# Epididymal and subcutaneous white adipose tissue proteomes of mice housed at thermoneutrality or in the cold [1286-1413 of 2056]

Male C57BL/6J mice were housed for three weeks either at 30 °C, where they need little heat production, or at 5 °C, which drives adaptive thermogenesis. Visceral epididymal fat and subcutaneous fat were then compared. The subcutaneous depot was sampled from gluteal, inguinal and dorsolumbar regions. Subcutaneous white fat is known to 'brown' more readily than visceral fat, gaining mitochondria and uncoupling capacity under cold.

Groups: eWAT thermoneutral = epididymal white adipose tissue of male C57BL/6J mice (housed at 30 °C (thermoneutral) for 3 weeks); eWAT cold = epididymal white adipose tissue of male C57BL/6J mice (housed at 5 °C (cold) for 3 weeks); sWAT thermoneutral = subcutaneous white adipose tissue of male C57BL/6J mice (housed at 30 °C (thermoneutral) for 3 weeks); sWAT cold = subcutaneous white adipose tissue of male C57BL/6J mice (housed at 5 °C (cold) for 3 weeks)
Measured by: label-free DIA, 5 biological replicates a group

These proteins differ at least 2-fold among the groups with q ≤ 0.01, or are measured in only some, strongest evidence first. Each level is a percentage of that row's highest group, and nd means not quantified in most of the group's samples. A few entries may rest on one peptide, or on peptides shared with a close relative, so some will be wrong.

Mob3a (MOB kinase activator 3A): eWAT thermoneutral = 29, eWAT cold = 42, sWAT thermoneutral = 59, sWAT cold = 100; Lgals3 (Galectin-3): eWAT thermoneutral = 93, eWAT cold = 49, sWAT thermoneutral = 100, sWAT cold = 70; H1-2/H1-3 (Histone H1.2): eWAT thermoneutral = 27, eWAT cold = 47, sWAT thermoneutral = 100, sWAT cold = 65; Fdxr (NADPH:adrenodoxin oxidoreductase, mitochondrial): eWAT thermoneutral = 47, eWAT cold = 66, sWAT thermoneutral = 63, sWAT cold = 100; Tusc3 (Dolichyl-diphosphooligosaccharide--protein glycosyltransferase subunit TUSC3): eWAT thermoneutral = 100, eWAT cold = 77, sWAT thermoneutral = 75, sWAT cold = 44; Satb1 (DNA-binding protein SATB1): eWAT thermoneutral = nd, eWAT cold = nd, sWAT thermoneutral = 100, sWAT cold = 21; Frk (Tyrosine-protein kinase FRK): eWAT thermoneutral = 61, eWAT cold = 46, sWAT thermoneutral = 100, sWAT cold = 72; Ctsz (Cathepsin Z): eWAT thermoneutral = 57, eWAT cold = 46, sWAT thermoneutral = 81, sWAT cold = 100; Kpna2 (Importin subunit alpha-1): eWAT thermoneutral = 38, eWAT cold = 86, sWAT thermoneutral = 100, sWAT cold = 100; Arhgap30 (Rho GTPase-activating protein 30): eWAT thermoneutral = 38, eWAT cold = 31, sWAT thermoneutral = 100, sWAT cold = 75; Palm (Paralemmin-1): eWAT thermoneutral = 100, eWAT cold = 58, sWAT thermoneutral = 76, sWAT cold = 46; Syngr3 (Synaptogyrin-3): eWAT thermoneutral = nd, eWAT cold = 43, sWAT thermoneutral = 100, sWAT cold = 84; Ndufaf6 (NADH dehydrogenase (ubiquinone) complex I, assembly factor 6): eWAT thermoneutral = 64, eWAT cold = 71, sWAT thermoneutral = 44, sWAT cold = 100; Eif4ebp1 (Eukaryotic translation initiation factor 4E-binding protein 1): eWAT thermoneutral = 95, eWAT cold = 100, sWAT thermoneutral = 36, sWAT cold = 61; Eif2b4 (Translation initiation factor eIF2B subunit delta): eWAT thermoneutral = 42, eWAT cold = 68, sWAT thermoneutral = 60, sWAT cold = 100; Serpina7 (Thyroxine-binding globulin): eWAT thermoneutral = 67, eWAT cold = 31, sWAT thermoneutral = 100, sWAT cold = 46; Tfb1m (Dimethyladenosine transferase 1, mitochondrial): eWAT thermoneutral = 44, eWAT cold = 81, sWAT thermoneutral = 45, sWAT cold = 100; Cpeb3/Cpeb2 (Cytoplasmic polyadenylation element-binding protein 3): eWAT thermoneutral = 95, eWAT cold = 100, sWAT thermoneutral = 42, sWAT cold = 78; Qrsl1 (Glutamyl-tRNA(Gln) amidotransferase subunit A, mitochondrial): eWAT thermoneutral = 46, eWAT cold = 54, sWAT thermoneutral = 51, sWAT cold = 100; Dgka (Diacylglycerol kinase alpha): eWAT thermoneutral = 23, eWAT cold = nd, sWAT thermoneutral = 100, sWAT cold = 78; Smarcc2 (SWI/SNF complex subunit SMARCC2): eWAT thermoneutral = 38, eWAT cold = 72, sWAT thermoneutral = 100, sWAT cold = 83; Mrrf (Ribosome-recycling factor, mitochondrial): eWAT thermoneutral = 37, eWAT cold = 72, sWAT thermoneutral = 33, sWAT cold = 100; Ncl (Nucleolin): eWAT thermoneutral = 38, eWAT cold = 81, sWAT thermoneutral = 100, sWAT cold = 85; Spty2d1 (Protein SPT2 homolog): eWAT thermoneutral = nd, eWAT cold = 18, sWAT thermoneutral = 100, sWAT cold = 76; Lamc1 (Laminin subunit gamma-1): eWAT thermoneutral = 100, eWAT cold = 50, sWAT thermoneutral = 69, sWAT cold = 41; Gas7 (Growth arrest-specific protein 7): eWAT thermoneutral = 69, eWAT cold = 44, sWAT thermoneutral = 100, sWAT cold = 71; G3bp1 (Ras GTPase-activating protein-binding protein 1): eWAT thermoneutral = 33, eWAT cold = 99, sWAT thermoneutral = 86, sWAT cold = 100; Nedd9 (Enhancer of filamentation 1): eWAT thermoneutral = 31, eWAT cold = nd, sWAT thermoneutral = 100, sWAT cold = nd; Coq8b (Atypical kinase COQ8B, mitochondrial): eWAT thermoneutral = 50, eWAT cold = 93, sWAT thermoneutral = 54, sWAT cold = 100; Pdf (Peptide deformylase, mitochondrial): eWAT thermoneutral = 38, eWAT cold = 75, sWAT thermoneutral = 60, sWAT cold = 100.
Rps25 (Small ribosomal subunit protein eS25): eWAT thermoneutral = 42, eWAT cold = 84, sWAT thermoneutral = 69, sWAT cold = 100; Ugt2b17/Ugt1a9/Ugt1a1/… (UDP-glucuronosyltransferase 2B17): eWAT thermoneutral = 100, eWAT cold = 76, sWAT thermoneutral = 44, sWAT cold = 34; Khdrbs1 (KH domain-containing, RNA-binding, signal transduction-associated protein 1): eWAT thermoneutral = 37, eWAT cold = 89, sWAT thermoneutral = 100, sWAT cold = 89; H2-Q7 (H-2 class I histocompatibility antigen, Q7 alpha chain): eWAT thermoneutral = 48, eWAT cold = 38, sWAT thermoneutral = 100, sWAT cold = 52; Tmpo (Lamina-associated polypeptide 2, isoforms beta/delta/epsilon/gamma): eWAT thermoneutral = 31, eWAT cold = 71, sWAT thermoneutral = 100, sWAT cold = 76; Dcdc2 (Doublecortin domain-containing protein 2): eWAT thermoneutral = nd, eWAT cold = 21, sWAT thermoneutral = 100, sWAT cold = nd; Gsn (Gelsolin): eWAT thermoneutral = 93, eWAT cold = 46, sWAT thermoneutral = 100, sWAT cold = 62; Rnase2b (Ribonuclease 2B): eWAT thermoneutral = 20, eWAT cold = nd, sWAT thermoneutral = 100, sWAT cold = 82; Pars2 (Probable proline--tRNA ligase, mitochondrial): eWAT thermoneutral = 49, eWAT cold = 65, sWAT thermoneutral = 50, sWAT cold = 100; Phf11 (PHD finger protein 11): eWAT thermoneutral = 63, eWAT cold = 48, sWAT thermoneutral = 100, sWAT cold = 64; Sik2 (Serine/threonine-protein kinase SIK2): eWAT thermoneutral = 100, eWAT cold = 60, sWAT thermoneutral = 53, sWAT cold = 48; Rab3il1 (Guanine nucleotide exchange factor for Rab-3A): eWAT thermoneutral = 64, eWAT cold = 43, sWAT thermoneutral = 100, sWAT cold = 61; Erlec1 (Endoplasmic reticulum lectin 1): eWAT thermoneutral = 100, eWAT cold = 63, sWAT thermoneutral = 54, sWAT cold = 49; Top2a/Top2b (DNA topoisomerase 2-alpha): eWAT thermoneutral = 43, eWAT cold = 49, sWAT thermoneutral = 100, sWAT cold = 82; Nfat5 (Nuclear factor of activated T-cells 5): eWAT thermoneutral = 100, eWAT cold = 46, sWAT thermoneutral = 80, sWAT cold = 43; Iigp1 (Interferon-inducible GTPase 1): eWAT thermoneutral = 59, eWAT cold = 42, sWAT thermoneutral = 100, sWAT cold = 56; Tnc (Tenascin): eWAT thermoneutral = 29, eWAT cold = 38, sWAT thermoneutral = 100, sWAT cold = 52; Nid1 (Nidogen-1): eWAT thermoneutral = 100, eWAT cold = 49, sWAT thermoneutral = 68, sWAT cold = 41; Elovl5 (Very long chain fatty acid elongase 5): eWAT thermoneutral = 53, eWAT cold = 100, sWAT thermoneutral = 43, sWAT cold = 88; Acot4 (Peroxisomal succinyl-coenzyme A thioesterase): eWAT thermoneutral = 98, eWAT cold = 100, sWAT thermoneutral = 44, sWAT cold = 89; Hacl1 (2-hydroxyacyl-CoA lyase 1): eWAT thermoneutral = 70, eWAT cold = 73, sWAT thermoneutral = 44, sWAT cold = 100; Comt (Catechol O-methyltransferase): eWAT thermoneutral = 62, eWAT cold = 79, sWAT thermoneutral = 47, sWAT cold = 100; Macrod1 (ADP-ribose glycohydrolase MACROD1): eWAT thermoneutral = 42, eWAT cold = 54, sWAT thermoneutral = 49, sWAT cold = 100; Atxn3 (Ataxin-3): eWAT thermoneutral = 100, eWAT cold = 61, sWAT thermoneutral = 54, sWAT cold = 46; Ociad1 (OCIA domain-containing protein 1): eWAT thermoneutral = 58, eWAT cold = 72, sWAT thermoneutral = 47, sWAT cold = 100; Hspa13 (Heat shock 70 kDa protein 13): eWAT thermoneutral = 100, eWAT cold = 57, sWAT thermoneutral = 59, sWAT cold = 49; Ca3 (Carbonic anhydrase 3): eWAT thermoneutral = 100, eWAT cold = 76, sWAT thermoneutral = 70, sWAT cold = 48; Cryl1 (Lambda-crystallin homolog): eWAT thermoneutral = 100, eWAT cold = 64, sWAT thermoneutral = 78, sWAT cold = 48; Scp2 (Sterol carrier protein 2): eWAT thermoneutral = 100, eWAT cold = 97, sWAT thermoneutral = 47, sWAT cold = 82; Dglucy (D-glutamate cyclase, mitochondrial): eWAT thermoneutral = 48, eWAT cold = 67, sWAT thermoneutral = 64, sWAT cold = 100.
Atp5mf (ATP synthase F(0) complex subunit f, mitochondrial): eWAT thermoneutral = 36, eWAT cold = 69, sWAT thermoneutral = 53, sWAT cold = 100; Tmem141 (Transmembrane protein 141): eWAT thermoneutral = nd, eWAT cold = 76, sWAT thermoneutral = 25, sWAT cold = 100; Cybb (NADPH oxidase 2): eWAT thermoneutral = 61, eWAT cold = 47, sWAT thermoneutral = 100, sWAT cold = 64; Ginm1 (Glycoprotein integral membrane protein 1): eWAT thermoneutral = 100, eWAT cold = 62, sWAT thermoneutral = 44, sWAT cold = 42; Myo1f (Unconventional myosin-If): eWAT thermoneutral = 50, eWAT cold = nd, sWAT thermoneutral = 100, sWAT cold = 68; Msmo1 (Methylsterol monooxygenase 1): eWAT thermoneutral = 64, eWAT cold = 100, sWAT thermoneutral = 43, sWAT cold = 64; Nefh/Krt6a/Krt2/… (Neurofilament heavy polypeptide): eWAT thermoneutral = 45, eWAT cold = 25, sWAT thermoneutral = 100, sWAT cold = 83; Rbm39 (RNA-binding protein 39): eWAT thermoneutral = 43, eWAT cold = 65, sWAT thermoneutral = 100, sWAT cold = 76; Stard3nl (STARD3 N-terminal-like protein): eWAT thermoneutral = 52, eWAT cold = 45, sWAT thermoneutral = 100, sWAT cold = 73; Pgm3 (Phosphoacetylglucosamine mutase): eWAT thermoneutral = 98, eWAT cold = 47, sWAT thermoneutral = 100, sWAT cold = 53; Nudt6 (Nucleoside diphosphate-linked moiety X motif 6): eWAT thermoneutral = 42, eWAT cold = 58, sWAT thermoneutral = 66, sWAT cold = 100; Afap1 (Actin filament-associated protein 1): eWAT thermoneutral = 44, eWAT cold = 100, sWAT thermoneutral = 67, sWAT cold = 97; Echdc3 (Enoyl-CoA hydratase domain-containing protein 3, mitochondrial): eWAT thermoneutral = 66, eWAT cold = 77, sWAT thermoneutral = 47, sWAT cold = 100; Cmklr1 (Chemerin-like receptor 1): eWAT thermoneutral = 100, eWAT cold = 78, sWAT thermoneutral = 87, sWAT cold = 36; Lsm14a (Protein LSM14 homolog A): eWAT thermoneutral = 41, eWAT cold = 83, sWAT thermoneutral = 100, sWAT cold = 85; Parp1 (Poly [ADP-ribose] polymerase 1): eWAT thermoneutral = 42, eWAT cold = 59, sWAT thermoneutral = 100, sWAT cold = 73; Rhag (Ammonium transporter Rh type A): eWAT thermoneutral = 84, eWAT cold = 100, sWAT thermoneutral = 42, sWAT cold = 62; Hba (Hemoglobin subunit alpha): eWAT thermoneutral = 67, eWAT cold = 100, sWAT thermoneutral = 43, sWAT cold = 81; Sumo2/Sumo3 (Small ubiquitin-related modifier 2): eWAT thermoneutral = 50, eWAT cold = 60, sWAT thermoneutral = 100, sWAT cold = 88; Ccdc9 (Coiled-coil domain-containing protein 9): eWAT thermoneutral = 33, eWAT cold = 88, sWAT thermoneutral = 100, sWAT cold = 99; Slc2a4 (Solute carrier family 2, facilitated glucose transporter member 4): eWAT thermoneutral = 56, eWAT cold = 70, sWAT thermoneutral = 46, sWAT cold = 100; Stau1 (Double-stranded RNA-binding protein Staufen homolog 1): eWAT thermoneutral = 40, eWAT cold = 86, sWAT thermoneutral = 69, sWAT cold = 100; Aldh1a7/Aldh1a1/Aldh2/… (Aldehyde dehydrogenase, cytosolic 1): eWAT thermoneutral = 71, eWAT cold = 100, sWAT thermoneutral = 49, sWAT cold = 77; Tspan18 (Tetraspanin-18): eWAT thermoneutral = 35, eWAT cold = 80, sWAT thermoneutral = 71, sWAT cold = 100; Plaat3 (Phospholipase A and acyltransferase 3): eWAT thermoneutral = 100, eWAT cold = 51, sWAT thermoneutral = 67, sWAT cold = 45; Thbs3 (Thrombospondin-3): eWAT thermoneutral = 42, eWAT cold = 48, sWAT thermoneutral = 100, sWAT cold = 76; Cpa4 (Carboxypeptidase A4): eWAT thermoneutral = nd, eWAT cold = nd, sWAT thermoneutral = 23, sWAT cold = 100; Ednra (Endothelin-1 receptor): eWAT thermoneutral = 100, eWAT cold = 72, sWAT thermoneutral = 93, sWAT cold = 44; Yif1a (Protein YIF1A): eWAT thermoneutral = 100, eWAT cold = 59, sWAT thermoneutral = 81, sWAT cold = 46; Acot6/Acot5/Acot4 (Acyl-coenzyme A thioesterase 6): eWAT thermoneutral = 100, eWAT cold = 90, sWAT thermoneutral = 43, sWAT cold = 87.
Fam13a (Protein FAM13A): eWAT thermoneutral = 63, eWAT cold = 100, sWAT thermoneutral = 43, sWAT cold = 67; Ehmt2 (Histone-lysine N-methyltransferase EHMT2): eWAT thermoneutral = 64, eWAT cold = 100, sWAT thermoneutral = 71, sWAT cold = 35; Ncor1 (Nuclear receptor corepressor 1): eWAT thermoneutral = 40, eWAT cold = 80, sWAT thermoneutral = 100, sWAT cold = 92; Smarcc1/Smarcc2 (SWI/SNF complex subunit SMARCC1): eWAT thermoneutral = 43, eWAT cold = 69, sWAT thermoneutral = 100, sWAT cold = 79; Lysmd1 (LysM and putative peptidoglycan-binding domain-containing protein 1): eWAT thermoneutral = 22, eWAT cold = 40, sWAT thermoneutral = 47, sWAT cold = 100; Mix23 (Protein MIX23): eWAT thermoneutral = 56, eWAT cold = 74, sWAT thermoneutral = 49, sWAT cold = 100; Ephx2 (Bifunctional epoxide hydrolase 2): eWAT thermoneutral = 66, eWAT cold = 92, sWAT thermoneutral = 45, sWAT cold = 100; Opa3 (Optic atrophy 3 protein homolog): eWAT thermoneutral = 52, eWAT cold = 81, sWAT thermoneutral = 48, sWAT cold = 100; P4ha2 (Prolyl 4-hydroxylase subunit alpha-2): eWAT thermoneutral = 78, eWAT cold = 43, sWAT thermoneutral = 100, sWAT cold = 65; Smyd3 (Histone-lysine N-methyltransferase SMYD3): eWAT thermoneutral = 100, eWAT cold = 64, sWAT thermoneutral = 67, sWAT cold = 37; Mrs2 (Magnesium transporter MRS2 homolog, mitochondrial): eWAT thermoneutral = nd, eWAT cold = 32, sWAT thermoneutral = nd, sWAT cold = 100; Stk10 (Serine/threonine-protein kinase 10): eWAT thermoneutral = 44, eWAT cold = 64, sWAT thermoneutral = 100, sWAT cold = 74; Tor1aip1 (Torsin-1A-interacting protein 1): eWAT thermoneutral = 45, eWAT cold = 65, sWAT thermoneutral = 99, sWAT cold = 100; Ccdc127 (Coiled-coil domain-containing protein 127): eWAT thermoneutral = 49, eWAT cold = 70, sWAT thermoneutral = 65, sWAT cold = 100; Prune2 (Protein prune homolog 2): eWAT thermoneutral = 38, eWAT cold = 44, sWAT thermoneutral = 45, sWAT cold = 100; Maco1 (Macoilin): eWAT thermoneutral = 67, eWAT cold = 100, sWAT thermoneutral = 45, sWAT cold = 86; Niban2 (Protein Niban 2): eWAT thermoneutral = 100, eWAT cold = 66, sWAT thermoneutral = 67, sWAT cold = 50; Ubxn4 (UBX domain-containing protein 4): eWAT thermoneutral = 46, eWAT cold = 66, sWAT thermoneutral = 67, sWAT cold = 100; Scyl1 (N-terminal kinase-like protein): eWAT thermoneutral = 40, eWAT cold = 76, sWAT thermoneutral = 90, sWAT cold = 100; Pnn (Pinin): eWAT thermoneutral = 31, eWAT cold = 51, sWAT thermoneutral = 95, sWAT cold = 100; Mxra8 (Matrix remodeling-associated protein 8): eWAT thermoneutral = 100, eWAT cold = 45, sWAT thermoneutral = 76, sWAT cold = 57; Adarb1 (Double-stranded RNA-specific editase 1): eWAT thermoneutral = 45, eWAT cold = 55, sWAT thermoneutral = 100, sWAT cold = 96; Rpusd2 (Pseudouridylate synthase RPUSD2): eWAT thermoneutral = 35, eWAT cold = nd, sWAT thermoneutral = 100, sWAT cold = 43; Secisbp2l (Selenocysteine insertion sequence-binding protein 2-like): eWAT thermoneutral = nd, eWAT cold = 100, sWAT thermoneutral = 43, sWAT cold = 86; Pomt2 (Protein O-mannosyl-transferase 2): eWAT thermoneutral = nd, eWAT cold = nd, sWAT thermoneutral = 32, sWAT cold = 100; Tpd52l2 (Tumor protein D54): eWAT thermoneutral = 44, eWAT cold = 85, sWAT thermoneutral = 83, sWAT cold = 100; Twsg1 (Twisted gastrulation protein homolog 1): eWAT thermoneutral = 75, eWAT cold = 100, sWAT thermoneutral = 50, sWAT cold = 51; C4b (Complement C4-B): eWAT thermoneutral = 71, eWAT cold = 37, sWAT thermoneutral = 100, sWAT cold = 42; Zyg11b (Protein zyg-11 homolog B): eWAT thermoneutral = 100, eWAT cold = 88, sWAT thermoneutral = 53, sWAT cold = 46; Tfpi (Tissue factor pathway inhibitor): eWAT thermoneutral = 100, eWAT cold = 65, sWAT thermoneutral = 49, sWAT cold = 43.
Dffa (DNA fragmentation factor subunit alpha): eWAT thermoneutral = 49, eWAT cold = 47, sWAT thermoneutral = 100, sWAT cold = 83; Tdrp (Testis development-related protein): eWAT thermoneutral = 63, eWAT cold = 100, sWAT thermoneutral = 45, sWAT cold = 61; Pdia4 (Protein disulfide-isomerase A4): eWAT thermoneutral = 100, eWAT cold = 67, sWAT thermoneutral = 84, sWAT cold = 48; Mapkapk3 (MAP kinase-activated protein kinase 3): eWAT thermoneutral = 40, eWAT cold = 61, sWAT thermoneutral = 67, sWAT cold = 100; Bin2/Bin1/Amph (Bridging integrator 2): eWAT thermoneutral = 40, eWAT cold = 38, sWAT thermoneutral = 100, sWAT cold = 56; Ptpn18 (Tyrosine-protein phosphatase non-receptor type 18): eWAT thermoneutral = 44, eWAT cold = 44, sWAT thermoneutral = 100, sWAT cold = 48; Spp2 (Secreted phosphoprotein 24): eWAT thermoneutral = 57, eWAT cold = 100, sWAT thermoneutral = 38, sWAT cold = 88; Ddx3y/Ddx3x (ATP-dependent RNA helicase DDX3Y): eWAT thermoneutral = 44, eWAT cold = 93, sWAT thermoneutral = 74, sWAT cold = 100.